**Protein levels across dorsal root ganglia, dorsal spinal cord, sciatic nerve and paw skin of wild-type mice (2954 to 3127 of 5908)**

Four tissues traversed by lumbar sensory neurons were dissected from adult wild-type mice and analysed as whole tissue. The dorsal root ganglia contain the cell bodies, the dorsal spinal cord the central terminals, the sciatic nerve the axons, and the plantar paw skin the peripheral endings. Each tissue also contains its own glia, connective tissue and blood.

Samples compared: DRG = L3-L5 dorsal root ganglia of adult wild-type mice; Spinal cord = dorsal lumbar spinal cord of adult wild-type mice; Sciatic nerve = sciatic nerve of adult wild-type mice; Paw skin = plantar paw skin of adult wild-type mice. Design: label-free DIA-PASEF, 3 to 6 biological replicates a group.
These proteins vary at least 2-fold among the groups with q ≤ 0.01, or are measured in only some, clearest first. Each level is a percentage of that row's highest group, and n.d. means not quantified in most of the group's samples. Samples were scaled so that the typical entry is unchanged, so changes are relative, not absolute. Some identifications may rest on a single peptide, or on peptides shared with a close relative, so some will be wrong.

| Symbol | Description | DRG | Spinal cord | Sciatic nerve | Paw skin |
| --- | --- | --- | --- | --- | --- |
| Itm2c | Integral membrane protein 2C | 47 | 100 | 32 | n.d. |
| Kank4 | KN motif and ankyrin repeat domain-containing protein 4 | 54 | 36 | 100 | n.d. |
| Carmil2 | Capping protein, Arp2/3 and myosin-I linker protein 2 | 30 | 100 | 57 | 69 |
| Gmps | GMP synthase [glutamine-hydrolyzing] | 40 | 44 | 100 | 60 |
| Mix23 | Protein MIX23 | 24 | 86 | 100 | 79 |
| Saal1 | Protein SAAL1 | 100 | 25 | 28 | 52 |
| Phaf1 | Phagosome assembly factor 1 | 28 | 64 | 39 | 100 |
| Scly | Selenocysteine lyase | 71 | 58 | 100 | 32 |
| Pdia3 | Protein disulfide-isomerase A3 | 100 | 37 | 62 | 41 |
| Tjp2 | Tight junction protein 2 | 36 | 51 | 100 | 40 |
| Klf13 | Krueppel-like factor 13 | 35 | 22 | 31 | 100 |
| Copb1 | Coatomer subunit beta | 93 | 40 | 39 | 100 |
| Rasa3 | Ras GTPase-activating protein 3 | 62 | 100 | 62 | 34 |
| Uprt | Uracil phosphoribosyltransferase homolog | 100 | 73 | 63 | 30 |
| Uba5 | Ubiquitin-like modifier-activating enzyme 5 | 47 | 100 | 91 | 38 |
| Matr3 | Matrin-3 | 100 | 92 | 38 | 64 |
| Fdps | Farnesyl pyrophosphate synthase | 72 | 35 | 100 | 40 |
| Sh3bgrl2 | SH3 domain-binding glutamic acid-rich-like protein 2 | 63 | 100 | 55 | 26 |
| Pank4 | 4'-phosphopantetheine phosphatase | 54 | 99 | 100 | 34 |
| Ptpa | Serine/threonine-protein phosphatase 2A activator | 32 | 100 | 93 | 58 |
| Zbtb20 | Zinc finger and BTB domain-containing protein 20 | 100 | 62 | 92 | 26 |
| Dido1 | Death-inducer obliterator 1 | 99 | 47 | 35 | 100 |
| Sptan1 | Spectrin alpha chain, non-erythrocytic 1 | 49 | 66 | 100 | 32 |
| Xrn1 | 5'-3' exoribonuclease 1 | 46 | 34 | 36 | 100 |
| Vrk1 | Serine/threonine-protein kinase VRK1 | 54 | 28 | 60 | 100 |
| Abhd16a | Phosphatidylserine lipase ABHD16A | 100 | 87 | 44 | 38 |
| Arhgef7 | Rho guanine nucleotide exchange factor 7 | 51 | 90 | 100 | 40 |
| Lgals8 | Galectin-8 | 96 | 50 | 100 | 31 |
| Mtmr10 | Myotubularin-related protein 10 | 35 | 67 | 29 | 100 |
| Stoml2 | Stomatin-like protein 2, mitochondrial | 82 | 100 | 38 | 60 |
| Lias | Lipoyl synthase, mitochondrial | 100 | 69 | n.d. | 26 |
| Nhp2 | H/ACA ribonucleoprotein complex subunit 2 | 83 | 32 | 26 | 100 |
| Nfia | Nuclear factor 1 A-type | 100 | 28 | 54 | 66 |
| Kcnq2 | Potassium voltage-gated channel subfamily KQT member 2 | 26 | 100 | n.d. | n.d. |
| Csrp1 | Cysteine and glycine-rich protein 1 | 29 | 63 | 100 | 41 |
| Txndc17 | Thioredoxin domain-containing protein 17 | 45 | 26 | 61 | 100 |
| Pllp | Plasmolipin | 100 | 39 | 76 | n.d. |
| Nudc | Nuclear migration protein nudC | 97 | 50 | 42 | 100 |
| Cog3 | Conserved oligomeric Golgi complex subunit 3 | 100 | 39 | 33 | 53 |
| Rcan2 | Calcipressin-2 | 18 | 100 | 23 | n.d. |
| Ip6k1 | Inositol hexakisphosphate kinase 1 | 100 | 75 | 26 | 32 |
| Prg2 | Bone marrow proteoglycan | 11 | n.d. | 100 | 70 |
| Eftud2 | 116 kDa U5 small nuclear ribonucleoprotein component | 93 | 40 | 50 | 100 |
| Myh10/Myh9 | Myosin-10 | 45 | 36 | 79 | 100 |
| Slc30a7 | Zinc transporter 7 | 49 | 25 | 27 | 100 |
| Aldh3b1 | Aldehyde dehydrogenase family 3 member B1 | 72 | 100 | 94 | 29 |
| Hsdl1 | Inactive hydroxysteroid dehydrogenase-like protein 1 | 87 | 100 | 39 | 40 |
| Gatd3a |  | 53 | 100 | 53 | 29 |
| Snap23 | Synaptosomal-associated protein 23 | 32 | 60 | 100 | 62 |
| Arid1a | AT-rich interactive domain-containing protein 1A | 70 | 26 | 24 | 100 |
| Dnajc21 | DnaJ homolog subfamily C member 21 | 48 | 39 | 27 | 100 |
| Etf1 | Eukaryotic peptide chain release factor subunit 1 | 55 | 30 | 34 | 100 |
| Yipf3 | Protein YIPF3 | 100 | 29 | 22 | 67 |
| Ptpdc1 | Protein tyrosine phosphatase domain-containing protein 1 | 34 | 33 | 100 | n.d. |
| Abca3 | Phospholipid-transporting ATPase ABCA3 | 100 | 61 | 33 | n.d. |
| Nudcd2 | NudC domain-containing protein 2 | 33 | 63 | 100 | 63 |
| Ptprc | Receptor-type tyrosine-protein phosphatase C | 26 | n.d. | 43 | 100 |
| Irgq | Immunity-related GTPase family Q protein | 62 | 57 | 100 | 30 |
| Sf3a3 | Splicing factor 3A subunit 3 | 50 | 39 | 36 | 100 |
| Podn | Podocan | 25 | n.d. | 100 | 63 |
| Plekha6 | Pleckstrin homology domain-containing family A member 6 | 99 | 100 | 30 | 25 |
| Ighg1 |  | 49 | 12 | 100 | 37 |
| Gtf2f1 | General transcription factor IIF subunit 1 | 36 | 25 | n.d. | 100 |
| Sh3bp4 | SH3 domain-binding protein 4 | 87 | 25 | 100 | n.d. |
| Aldh9a1 | 4-trimethylaminobutyraldehyde dehydrogenase | 77 | 87 | 100 | 38 |
| Fbxw8 | F-box/WD repeat-containing protein 8 | 37 | 100 | 15 | n.d. |
| Cpne3 | Copine-3 | 99 | 38 | 100 | 37 |
| Pitpnb | Phosphatidylinositol transfer protein beta isoform | 37 | 100 | 37 | 87 |
| Slc43a2 | Large neutral amino acids transporter small subunit 4 | 27 | 100 | 37 | n.d. |
| Ncln | BOS complex subunit NCLN | 100 | 34 | 43 | 63 |
| Rps19 | Small ribosomal subunit protein eS19 | 100 | 39 | 35 | 70 |
| Lrrn1 | Leucine-rich repeat neuronal protein 1 | 100 | 30 | n.d. | n.d. |
| Gatad2b | Transcriptional repressor p66-beta | 39 | 33 | 45 | 100 |
| Srpra | Signal recognition particle receptor subunit alpha | 100 | 29 | 47 | 58 |
| Ddx18 | ATP-dependent RNA helicase DDX18 | 37 | 25 | 30 | 100 |
| P4hb | Protein disulfide-isomerase | 67 | 32 | 61 | 100 |
| Spg11 | Spatacsin | 100 | 20 | n.d. | 60 |
| Luc7l3 | Luc7-like protein 3 | 74 | 51 | 31 | 100 |
| Gps1 | COP9 signalosome complex subunit 1 | 70 | 100 | 72 | 38 |
| Gabra2 | Gamma-aminobutyric acid receptor subunit alpha-2 | 19 | 100 | n.d. | n.d. |
| Impdh1 | Inosine-5'-monophosphate dehydrogenase 1 | 100 | 28 | n.d. | 46 |
| S100a1 | Protein S100-A1 | 35 | 100 | 50 | 23 |
| Ccdc88a | Girdin | 31 | 100 | 36 | n.d. |
| Mtmr6 | Phosphatidylinositol-3,5-bisphosphate 3-phosphatase MTMR6 | 100 | 39 | 76 | 56 |
| Ddx20 | Probable ATP-dependent RNA helicase DDX20 | 84 | 44 | 26 | 100 |
| Znf428 | Zinc finger protein 428 | 100 | 72 | 21 | n.d. |
| Cog5 | Conserved oligomeric Golgi complex subunit 5 | 100 | 35 | 52 | 73 |
| Mark4 | MAP/microtubule affinity-regulating kinase 4 | 100 | 83 | 30 | 41 |
| Aptx | Aprataxin | 38 | 17 | n.d. | 100 |
| Chkb | Choline/ethanolamine kinase | 78 | 43 | 100 | 35 |
| Scaf1 | Splicing factor, arginine/serine-rich 19 | 27 | 63 | 31 | 100 |
| Mgst1 | Microsomal glutathione S-transferase 1 | 27 | 26 | 70 | 100 |
| Ago2 | Protein argonaute-2 | 48 | 33 | 47 | 100 |
| Ptges2 | Prostaglandin E synthase 2 | 65 | 100 | 44 | 33 |
| Gtpbp4 | GTP-binding protein 4 | 44 | 29 | 38 | 100 |
| Rela | Transcription factor p65 | 37 | 35 | 84 | 100 |
| Pnp | Purine nucleoside phosphorylase | 35 | 34 | 100 | 99 |
| Ints9 | Integrator complex subunit 9 | 43 | 20 | n.d. | 100 |
| Ahsa1 | Activator of 90 kDa heat shock protein ATPase homolog 1 | 74 | 100 | 96 | 33 |
| Ttc1 | Tetratricopeptide repeat protein 1 | 100 | 56 | 80 | 30 |
| Spon1 | Spondin-1 | 23 | 37 | 28 | 100 |
| Srl | Sarcalumenin | n.d. | 2 | 55 | 100 |
| Supt16h | FACT complex subunit SPT16 | 57 | 36 | 63 | 100 |
| Robo2 | Roundabout homolog 2 | 24 | 100 | n.d. | n.d. |
| Ssr4 | Translocon-associated protein subunit delta | 84 | 29 | 44 | 100 |
| Gstt1 | Glutathione S-transferase theta-1 | 72 | 39 | 100 | 31 |
| Magt1 | Dolichyl-diphosphooligosaccharide--protein glycosyltransferase subunit MAGT1 | 100 | 34 | 60 | 67 |
| Zc3h4 | Zinc finger CCCH domain-containing protein 4 | 49 | 23 | 62 | 100 |
| Katnal1 | Katanin p60 ATPase-containing subunit A-like 1 | 53 | 100 | 35 | n.d. |
| Crot | Peroxisomal carnitine O-octanoyltransferase | 100 | 38 | 89 | 36 |
| Nenf | Neudesin | 59 | 32 | 100 | 85 |
| Sgpp1 | Sphingosine-1-phosphate phosphatase 1 | 26 | 31 | n.d. | 100 |
| Capg | Macrophage-capping protein | 34 | 48 | 100 | 48 |
| Cd47 | Leukocyte surface antigen CD47 | 46 | 88 | 100 | 29 |
| Stxbp2 | Syntaxin-binding protein 2 | 52 | 30 | 58 | 100 |
| Dhx29 | ATP-dependent RNA helicase DHX29 | 100 | 33 | 46 | 72 |
| Polr2m | DNA-directed RNA polymerase II subunit GRINL1A | 22 | 100 | 70 | n.d. |
| Stbd1 | Starch-binding domain-containing protein 1 | 94 | 29 | 100 | n.d. |
| Pcp4 | Calmodulin regulator protein PCP4 | 80 | 100 | 18 | n.d. |
| Rftn2 | Raftlin-2 | 34 | 100 | 46 | n.d. |
| Ppfibp2 | Liprin-beta-2 | 28 | 95 | 46 | 100 |
| Ube2n | Ubiquitin-conjugating enzyme E2 N | 41 | 100 | 100 | 36 |
| Scamp5 | Secretory carrier-associated membrane protein 5 | n.d. | 100 | 19 | n.d. |
| Far1 | Fatty acyl-CoA reductase 1 | 100 | 42 | 35 | 40 |
| Grm3 | Metabotropic glutamate receptor 3 | 19 | 100 | n.d. | n.d. |
| Nelfe | Negative elongation factor E | 32 | 27 | 71 | 100 |
| H2bc14 | Histone H2B type 1-M | 100 | n.d. | n.d. | 4 |
| Nfic | Nuclear factor 1 C-type | 73 | 31 | 33 | 100 |
| Wdr48 | WD repeat-containing protein 48 | 37 | 39 | 37 | 100 |
| Got2 | Aspartate aminotransferase, mitochondrial | 49 | 100 | 34 | 61 |
| Frmd4a | FERM domain-containing protein 4A | 97 | 69 | 100 | 29 |
| Brix1 | Ribosome biogenesis protein BRX1 homolog | 53 | 23 | 24 | 100 |
| Dnajc15 | DnaJ homolog subfamily C member 15 | 100 | 16 | n.d. | n.d. |
| Tbc1d2b | TBC1 domain family member 2B | 20 | n.d. | 42 | 100 |
| Ptpn9 | Tyrosine-protein phosphatase non-receptor type 9 | 36 | 100 | 45 | 33 |
| Paics | Bifunctional phosphoribosylaminoimidazole carboxylase/phosphoribosylaminoimidazole succinocarboxamide synthetase | 38 | 57 | 100 | 45 |
| Sema7a | Semaphorin-7A | 33 | 100 | 54 | n.d. |
| Acp2 | Lysosomal acid phosphatase | 100 | 37 | 25 | 25 |
| Nos1 | Nitric oxide synthase 1 | 18 | 100 | n.d. | n.d. |
| Nup160 | Nuclear pore complex protein Nup160 | 58 | 44 | 34 | 100 |
| Smpd1 | Sphingomyelin phosphodiesterase | 23 | 29 | n.d. | 100 |
| Tmem201 | Transmembrane protein 201 | 100 | 59 | 59 | 28 |
| Grcc10 | Protein C10 | 100 | 21 | 44 | n.d. |
| Vps26a | Vacuolar protein sorting-associated protein 26A | 61 | 35 | 78 | 100 |
| Ifit1 | Antiviral innate immune response effector IFIT1 | 88 | 26 | 100 | 37 |
| Map7d1 | MAP7 domain-containing protein 1 | 37 | 75 | 100 | 67 |
| Ruvbl1 | RuvB-like 1 | 69 | 38 | 63 | 100 |
| Ube2v1/Ube2v2 | Ubiquitin-conjugating enzyme E2 variant 1 | 30 | 100 | 49 | 31 |
| Celf6 | CUGBP Elav-like family member 6 | 100 | 24 | n.d. | n.d. |
| Wars1 | Tryptophan--tRNA ligase, cytoplasmic | 54 | 62 | 100 | 38 |
| Psme1 | Proteasome activator complex subunit 1 | 48 | 26 | 70 | 100 |
| Phykpl | 5-phosphohydroxy-L-lysine phospho-lyase | 100 | 22 | 76 | 78 |
| Kctd5 | BTB/POZ domain-containing protein KCTD5 | 48 | 22 | 26 | 100 |
| Mad1l1 | Mitotic spindle assembly checkpoint protein MAD1 | 100 | 35 | 38 | 54 |
| Ldb2 | LIM domain-binding protein 2 | 100 | 14 | n.d. | n.d. |
| Gstt2 | Glutathione S-transferase theta-2 | 58 | 33 | 100 | 47 |
| Nat10 | RNA cytidine acetyltransferase | 51 | 31 | 36 | 100 |
| Fkbp2 | Peptidyl-prolyl cis-trans isomerase FKBP2 | 100 | 76 | 36 | 36 |
| Gss | Glutathione synthetase | 40 | 89 | 100 | 46 |
| Lipt2 | Octanoyl-[acyl-carrier-protein]:protein N-octanoyltransferase LIPT2, mitochondrial | 100 | 19 | n.d. | n.d. |
| Capn7 | Calpain-7 | 100 | 88 | 56 | 36 |
| Fam20b | Glycosaminoglycan xylosylkinase | 74 | 59 | 28 | 100 |
| Ftsj3 | pre-rRNA 2'-O-ribose RNA methyltransferase FTSJ3 | 35 | 28 | n.d. | 100 |
| Msi2 | RNA-binding protein Musashi homolog 2 | 100 | 94 | 29 | 60 |
| U2af2 | Splicing factor U2AF 65 kDa subunit | 53 | 35 | 31 | 100 |
| Prcp | Lysosomal Pro-X carboxypeptidase | 76 | 34 | 42 | 100 |
| Uso1 | General vesicular transport factor p115 | 100 | 42 | 41 | 49 |
| Snx27 | Sorting nexin-27 | 65 | 100 | 81 | 36 |
| Coq9 | Ubiquinone biosynthesis protein COQ9, mitochondrial | 30 | 100 | 38 | 18 |
| Syt6 | Synaptotagmin-6 | 72 | 100 | 24 | n.d. |
| Cwf19l1 | CWF19-like protein 1 | 31 | 19 | n.d. | 100 |
| Gna13 | Guanine nucleotide-binding protein subunit alpha-13 | 45 | 83 | 100 | 32 |
| Golga7 | Golgin subfamily A member 7 | 35 | 100 | 64 | 73 |
| Syap1 | Synapse-associated protein 1 | 49 | 100 | 33 | 41 |